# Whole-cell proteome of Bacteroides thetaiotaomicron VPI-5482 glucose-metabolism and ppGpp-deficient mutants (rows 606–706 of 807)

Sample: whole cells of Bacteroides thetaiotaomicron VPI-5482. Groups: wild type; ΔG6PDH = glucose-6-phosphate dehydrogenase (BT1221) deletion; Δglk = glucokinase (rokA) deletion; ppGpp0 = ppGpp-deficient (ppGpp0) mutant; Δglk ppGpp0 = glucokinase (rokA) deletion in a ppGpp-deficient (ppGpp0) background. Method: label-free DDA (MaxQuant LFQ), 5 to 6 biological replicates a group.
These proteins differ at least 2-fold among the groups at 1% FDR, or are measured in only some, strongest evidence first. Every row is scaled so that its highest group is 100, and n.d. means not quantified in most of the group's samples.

BT_1805 (Electron transfer flavoprotein alpha-subunit): wild type = 84, ΔG6PDH = 47, Δglk = 77, ppGpp0 = 93, Δglk ppGpp0 = 100; hisF (Imidazole glycerol phosphate synthase subunit HisF): wild type = 77, ΔG6PDH = 100, Δglk = 45, ppGpp0 = 87, Δglk ppGpp0 = 50; BT_0571 (Phenylacetate-coenzyme A ligase (EC 6.2.1.30) (Phenylacetyl-CoA ligase)): wild type = 73, ΔG6PDH = 47, Δglk = 65, ppGpp0 = 100, Δglk ppGpp0 = 84; BT_4394 (Beta-hexosaminidase): wild type = 45, ΔG6PDH = n.d., Δglk = 100, ppGpp0 = 50, Δglk ppGpp0 = 82; BT_1770 (Putative transmembrane protein): wild type = 55, ΔG6PDH = 47, Δglk = 75, ppGpp0 = 71, Δglk ppGpp0 = 100; BT_3961 (DUF4302 domain-containing protein): wild type = 100, ΔG6PDH = 39, Δglk = 37, ppGpp0 = 94, Δglk ppGpp0 = 83; BT_3963 (Glycoside hydrolase family 92): wild type = 67, ΔG6PDH = 39, Δglk = 88, ppGpp0 = 57, Δglk ppGpp0 = 100; BT_2512 (Cation-transporting ATPase, P-type, putative zinc-transporting ATPase): wild type = 100, ΔG6PDH = 31, Δglk = n.d., ppGpp0 = 68, Δglk ppGpp0 = 59; BT_0569 (Putative acylhydrolase): wild type = 77, ΔG6PDH = 37, Δglk = 76, ppGpp0 = 100, Δglk ppGpp0 = 90; BT_0938 (HNH_5 domain-containing protein): wild type = 75, ΔG6PDH = 47, Δglk = 86, ppGpp0 = 41, Δglk ppGpp0 = 100; BT_1811 (MerR HTH family regulatory protein): wild type = 26, ΔG6PDH = 100, Δglk = 53, ppGpp0 = 48, Δglk ppGpp0 = 50; BT_3066 (Peptidase M12B domain-containing protein): wild type = 82, ΔG6PDH = 62, Δglk = 34, ppGpp0 = 100, Δglk ppGpp0 = 44; BT_3959 (SusD homolog): wild type = 93, ΔG6PDH = 36, Δglk = 37, ppGpp0 = 100, Δglk ppGpp0 = 63; BT_2676 (OMP_b-brl domain-containing protein): wild type = 98, ΔG6PDH = n.d., Δglk = 43, ppGpp0 = 100, Δglk ppGpp0 = 31; BT_3366 (Glycoside transferase family 2): wild type = 48, ΔG6PDH = 92, Δglk = 100, ppGpp0 = 46, Δglk ppGpp0 = 74; BT_3472 (Putative hydrogenase): wild type = 92, ΔG6PDH = 45, Δglk = 77, ppGpp0 = 86, Δglk ppGpp0 = 100; BT_1528 (histidine kinase (EC 2.7.13.3)): wild type = 46, ΔG6PDH = 75, Δglk = 81, ppGpp0 = 65, Δglk ppGpp0 = 100; BT_2059 (Protein TonB): wild type = 100, ΔG6PDH = 49, Δglk = 78, ppGpp0 = 83, Δglk ppGpp0 = 59.
BT_2832 (Rhomboid family protein): wild type = 51, ΔG6PDH = 100, Δglk = 83, ppGpp0 = 46, Δglk ppGpp0 = 61; BT_4155 (Pectate lyase): wild type = 100, ΔG6PDH = 40, Δglk = 82, ppGpp0 = 82, Δglk ppGpp0 = 97; BT_4208 (Phosphohydrolase): wild type = 45, ΔG6PDH = 100, Δglk = 87, ppGpp0 = 47, Δglk ppGpp0 = 68; pgl (6-phosphogluconolactonase (6PGL) (EC 3.1.1.31)): wild type = 100, ΔG6PDH = n.d., Δglk = 51, ppGpp0 = 88, Δglk ppGpp0 = 54; BT_1240 (Leucine-rich repeat domain-containing protein): wild type = 80, ΔG6PDH = 42, Δglk = 45, ppGpp0 = 100, Δglk ppGpp0 = 64; BT_2160 (Putative regulatory protein): wild type = 40, ΔG6PDH = 41, Δglk = 68, ppGpp0 = 50, Δglk ppGpp0 = 100; BT_3148 (DUF6562 domain-containing protein): wild type = 99, ΔG6PDH = 45, Δglk = 57, ppGpp0 = 100, Δglk ppGpp0 = 66; BT_3604 (SusC homolog): wild type = 100, ΔG6PDH = n.d., Δglk = 43, ppGpp0 = 35, Δglk ppGpp0 = 95; BT_2928 (Ricin B-type lectin domain-containing protein): wild type = 42, ΔG6PDH = 100, Δglk = 87, ppGpp0 = 43, Δglk ppGpp0 = 45; BT_0914a (DUF4295 domain-containing protein): wild type = 83, ΔG6PDH = 100, Δglk = 61, ppGpp0 = 82, Δglk ppGpp0 = 36; BT_4593 (YbbR-like domain-containing protein): wild type = 43, ΔG6PDH = 89, Δglk = 100, ppGpp0 = 42, Δglk ppGpp0 = 66; BT_1311 (RNA polymerase sigma factor rpoD (Sigma-A)): wild type = 42, ΔG6PDH = 91, Δglk = 100, ppGpp0 = 52, Δglk ppGpp0 = 68; BT_4715 (Non-specific DNA-binding protein Dps): wild type = 38, ΔG6PDH = 28, Δglk = 41, ppGpp0 = 48, Δglk ppGpp0 = 100; BT_4379 (Putative oxalate:formate antiporter): wild type = 100, ΔG6PDH = 38, Δglk = 52, ppGpp0 = 96, Δglk ppGpp0 = 42; BT_0627 (Probable transcriptional regulatory protein BT_0627): wild type = 86, ΔG6PDH = 68, Δglk = 61, ppGpp0 = 100, Δglk ppGpp0 = 48; BT_p548222 (Lipoprotein): wild type = 67, ΔG6PDH = 91, Δglk = 70, ppGpp0 = 100, Δglk ppGpp0 = 46; hisA (1-(5-phosphoribosyl)-5-[(5-phosphoribosylamino)methylideneamino] imidazole-4-carboxamide isomerase): wild type = 71, ΔG6PDH = 100, Δglk = 52, ppGpp0 = 82, Δglk ppGpp0 = 45; BT_1335 (Folylpolyglutamate synthase): wild type = 84, ΔG6PDH = 72, Δglk = 47, ppGpp0 = 100, Δglk ppGpp0 = 57.
susE (Outer membrane protein SusE): wild type = 100, ΔG6PDH = 38, Δglk = 62, ppGpp0 = 74, Δglk ppGpp0 = 65; gcvH (Glycine cleavage system H protein): wild type = 37, ΔG6PDH = 30, Δglk = 68, ppGpp0 = 42, Δglk ppGpp0 = 100; BT_3332 (SusC homolog): wild type = 57, ΔG6PDH = n.d., Δglk = 36, ppGpp0 = 45, Δglk ppGpp0 = 100; BT_4585 (Putative Na+/H+ anitporter): wild type = 35, ΔG6PDH = 100, Δglk = 59, ppGpp0 = 52, Δglk ppGpp0 = 50; BT_2409 (Putative TonB-dependent outer membrane protein): wild type = 55, ΔG6PDH = 100, Δglk = 86, ppGpp0 = 46, Δglk ppGpp0 = 47; BT_2574 (Two-component system sensor histidine kinase): wild type = 33, ΔG6PDH = 100, Δglk = 86, ppGpp0 = 45, Δglk ppGpp0 = 57; BT_4528 (Metallophosphoesterase): wild type = 29, ΔG6PDH = n.d., Δglk = n.d., ppGpp0 = 100, Δglk ppGpp0 = n.d.; BT_1769 (Putative alpha-1,2-mannosidase): wild type = 53, ΔG6PDH = n.d., Δglk = 93, ppGpp0 = 44, Δglk ppGpp0 = 100; BT_3673 (TonB): wild type = 36, ΔG6PDH = n.d., Δglk = 100, ppGpp0 = n.d., Δglk ppGpp0 = 56; BT_4254 (Putative TPR domain protein): wild type = 93, ΔG6PDH = 65, Δglk = 50, ppGpp0 = 100, Δglk ppGpp0 = 56; BT_3960 (Alpha-1,2-mannosidase-like protein): wild type = 92, ΔG6PDH = 38, Δglk = 67, ppGpp0 = 100, Δglk ppGpp0 = 82; BT_0526 (asparaginase (EC 3.5.1.1)): wild type = 92, ΔG6PDH = 40, Δglk = 95, ppGpp0 = 99, Δglk ppGpp0 = 100; BT_1626 (Beta-galactosidase (EC 3.2.1.23) (Lactase)): wild type = 54, ΔG6PDH = 37, Δglk = 82, ppGpp0 = 55, Δglk ppGpp0 = 100; BT_3847 (Peptidyl-prolyl cis-trans isomerase): wild type = 62, ΔG6PDH = 75, Δglk = 100, ppGpp0 = 50, Δglk ppGpp0 = 66; BT_3743 (DUF5018 domain-containing protein): wild type = 58, ΔG6PDH = 80, Δglk = 100, ppGpp0 = 46, Δglk ppGpp0 = 61; BT_1085 (Putative lipoprotein): wild type = 91, ΔG6PDH = 97, Δglk = 100, ppGpp0 = 78, Δglk ppGpp0 = 43; BT_3023 (Type I phosphodiesterase / nucleotide pyrophosphatase): wild type = 32, ΔG6PDH = n.d., Δglk = 100, ppGpp0 = 36, Δglk ppGpp0 = 98; susR (Regulatory protein SusR): wild type = 55, ΔG6PDH = 42, Δglk = 70, ppGpp0 = 48, Δglk ppGpp0 = 100.
BT_4107 (Putative phosphotransferase enzyme II, C component): wild type = 77, ΔG6PDH = 49, Δglk = 59, ppGpp0 = 100, Δglk ppGpp0 = 76; BT_4092 (Putative alpha-1,2-mannosidase): wild type = n.d., ΔG6PDH = n.d., Δglk = 73, ppGpp0 = 31, Δglk ppGpp0 = 100; grpE (Protein GrpE): wild type = 56, ΔG6PDH = 100, Δglk = 88, ppGpp0 = 84, Δglk ppGpp0 = 34; BT_0132 (Alpha-glucosidase, putative): wild type = 21, ΔG6PDH = n.d., Δglk = 100, ppGpp0 = n.d., Δglk ppGpp0 = 34; BT_2632 (Metal-independent alpha-mannosidase): wild type = 51, ΔG6PDH = n.d., Δglk = 98, ppGpp0 = 42, Δglk ppGpp0 = 100; BT_3367 (Glycoside transferase family 4): wild type = 54, ΔG6PDH = 87, Δglk = 100, ppGpp0 = 44, Δglk ppGpp0 = 62; BT_2566 (HIT family protein): wild type = 100, ΔG6PDH = 76, Δglk = 74, ppGpp0 = 67, Δglk ppGpp0 = 45; BT_4389 (Purine nucleoside phosphorylase BT_4389): wild type = 47, ΔG6PDH = 100, Δglk = 61, ppGpp0 = 52, Δglk ppGpp0 = 71; BT_1742 (Carbon starvation protein A): wild type = 90, ΔG6PDH = 42, Δglk = 41, ppGpp0 = 100, Δglk ppGpp0 = 55; BT_4696 (GNAT family N-acetyltransferase): wild type = 44, ΔG6PDH = 69, Δglk = 100, ppGpp0 = 45, Δglk ppGpp0 = 75; BT_4756 (Response regulatory domain-containing protein): wild type = 100, ΔG6PDH = 43, Δglk = 97, ppGpp0 = 76, Δglk ppGpp0 = 97; BT_2092 (Uncharacterized transporter BT_2092): wild type = 47, ΔG6PDH = 57, Δglk = 69, ppGpp0 = 49, Δglk ppGpp0 = 100; BT_4063 (NADH dehydrogenase I, chain I): wild type = 81, ΔG6PDH = 62, Δglk = 52, ppGpp0 = 100, Δglk ppGpp0 = 40; BT_1834 (Putative hydrogenase): wild type = 56, ΔG6PDH = 55, Δglk = 67, ppGpp0 = 49, Δglk ppGpp0 = 100; BT_0506 (Beta-hexosaminidase): wild type = 76, ΔG6PDH = 82, Δglk = 100, ppGpp0 = 41, Δglk ppGpp0 = 83; BT_1512 (Cell surface protein): wild type = 27, ΔG6PDH = 37, Δglk = 100, ppGpp0 = 25, Δglk ppGpp0 = 48; BT_2404 (asparaginase (EC 3.5.1.1)): wild type = 86, ΔG6PDH = 42, Δglk = 100, ppGpp0 = 62, Δglk ppGpp0 = 85; tatA (Sec-independent protein translocase protein TatA): wild type = 100, ΔG6PDH = 45, Δglk = 53, ppGpp0 = 92, Δglk ppGpp0 = 65.
BT_4111 (Two-component system sensor histidine kinase/response regulator, hybrid (One-component system)): wild type = 45, ΔG6PDH = n.d., Δglk = 100, ppGpp0 = 35, Δglk ppGpp0 = 96; BT_0321 (Cytidine/deoxycytidylate deaminase): wild type = 47, ΔG6PDH = 77, Δglk = 100, ppGpp0 = 42, Δglk ppGpp0 = 59; BT_3855 (SusD homolog): wild type = 100, ΔG6PDH = 71, Δglk = 43, ppGpp0 = 49, Δglk ppGpp0 = 71; BT_1118 (SusD homolog): wild type = 46, ΔG6PDH = 100, Δglk = 87, ppGpp0 = 39, Δglk ppGpp0 = 53; BT_0154 (Putative periplasmic protease): wild type = 43, ΔG6PDH = 65, Δglk = 100, ppGpp0 = 45, Δglk ppGpp0 = 67; BT_0152 (Acetyl esterase (Acetylxylosidase)): wild type = 79, ΔG6PDH = 48, Δglk = 100, ppGpp0 = 80, Δglk ppGpp0 = 98; BT_2000 (Putative transport protein): wild type = 26, ΔG6PDH = 94, Δglk = n.d., ppGpp0 = 33, Δglk ppGpp0 = 100; BT_3243 (DUF4987 domain-containing protein): wild type = 73, ΔG6PDH = n.d., Δglk = 100, ppGpp0 = 57, Δglk ppGpp0 = 42; BT_0439 (SusC homolog): wild type = 59, ΔG6PDH = 41, Δglk = 31, ppGpp0 = 65, Δglk ppGpp0 = 100; BT_0807 (DnaK suppressor protein, putative): wild type = 64, ΔG6PDH = 47, Δglk = 45, ppGpp0 = 100, Δglk ppGpp0 = 42; BT_4221 (Transmembrane protein): wild type = 64, ΔG6PDH = 41, Δglk = 100, ppGpp0 = 79, Δglk ppGpp0 = 73; BT_0631 (C_GCAxxG_C_C family protein): wild type = n.d., ΔG6PDH = 47, Δglk = 100, ppGpp0 = n.d., Δglk ppGpp0 = 76; BT_3862 (Endo-alpha-mannosidase): wild type = 55, ΔG6PDH = 67, Δglk = 100, ppGpp0 = 40, Δglk ppGpp0 = 81; BT_3242 (Substrate import-associated zinc metallohydrolase lipoprotein): wild type = 67, ΔG6PDH = n.d., Δglk = 100, ppGpp0 = 51, Δglk ppGpp0 = 36; rbfA (Ribosome-binding factor A): wild type = 63, ΔG6PDH = 100, Δglk = 80, ppGpp0 = 75, Δglk ppGpp0 = 42; BT_1758 (Glucose/galactose transporter): wild type = 56, ΔG6PDH = n.d., Δglk = 31, ppGpp0 = 43, Δglk ppGpp0 = 100; BT_0445 (Endoglucanase E (EGE)): wild type = 36, ΔG6PDH = n.d., Δglk = 61, ppGpp0 = n.d., Δglk ppGpp0 = 100; susD (Starch-binding protein SusD): wild type = 100, ΔG6PDH = 47, Δglk = 79, ppGpp0 = 77, Δglk ppGpp0 = 93.
BT_0603 (PS_pyruv_trans domain-containing protein): wild type = 72, ΔG6PDH = 74, Δglk = 99, ppGpp0 = 50, Δglk ppGpp0 = 100; BT_1234 (Crp/Fnr family transcriptional regulator): wild type = 84, ΔG6PDH = 49, Δglk = 44, ppGpp0 = 100, Δglk ppGpp0 = 61; pth (Peptidyl-tRNA hydrolase): wild type = 77, ΔG6PDH = 89, Δglk = 48, ppGpp0 = 100, Δglk ppGpp0 = 71; rpmD (Large ribosomal subunit protein uL30): wild type = 77, ΔG6PDH = 89, Δglk = 63, ppGpp0 = 100, Δglk ppGpp0 = 45; rnfG (Ion-translocating oxidoreductase complex subunit G (EC 7.-.-.-) (Rnf electron transport complex subunit G)): wild type = 100, ΔG6PDH = 50, Δglk = 63, ppGpp0 = 98, Δglk ppGpp0 = 77; BT_2104 (ROK family member transcriptional repressor): wild type = 38, ΔG6PDH = 100, Δglk = n.d., ppGpp0 = 47, Δglk ppGpp0 = n.d.; BT_0600 (Nucleotide sugar epimerase): wild type = 65, ΔG6PDH = 73, Δglk = 100, ppGpp0 = 49, Δglk ppGpp0 = 85; BT_0610 (Lipopolysaccharide biosynthesis protein, putative glycosyltransferase): wild type = 64, ΔG6PDH = 48, Δglk = 100, ppGpp0 = 52, Δglk ppGpp0 = 88; BT_0609 (Glycoside transferase family 4): wild type = 58, ΔG6PDH = 45, Δglk = 100, ppGpp0 = 47, Δglk ppGpp0 = 66; BT_2268 (SusC homolog): wild type = 100, ΔG6PDH = 57, Δglk = 84, ppGpp0 = 62, Δglk ppGpp0 = 44; BT_1764 (Aldose 1-epimerase family protein): wild type = 60, ΔG6PDH = 49, Δglk = 80, ppGpp0 = 65, Δglk ppGpp0 = 100.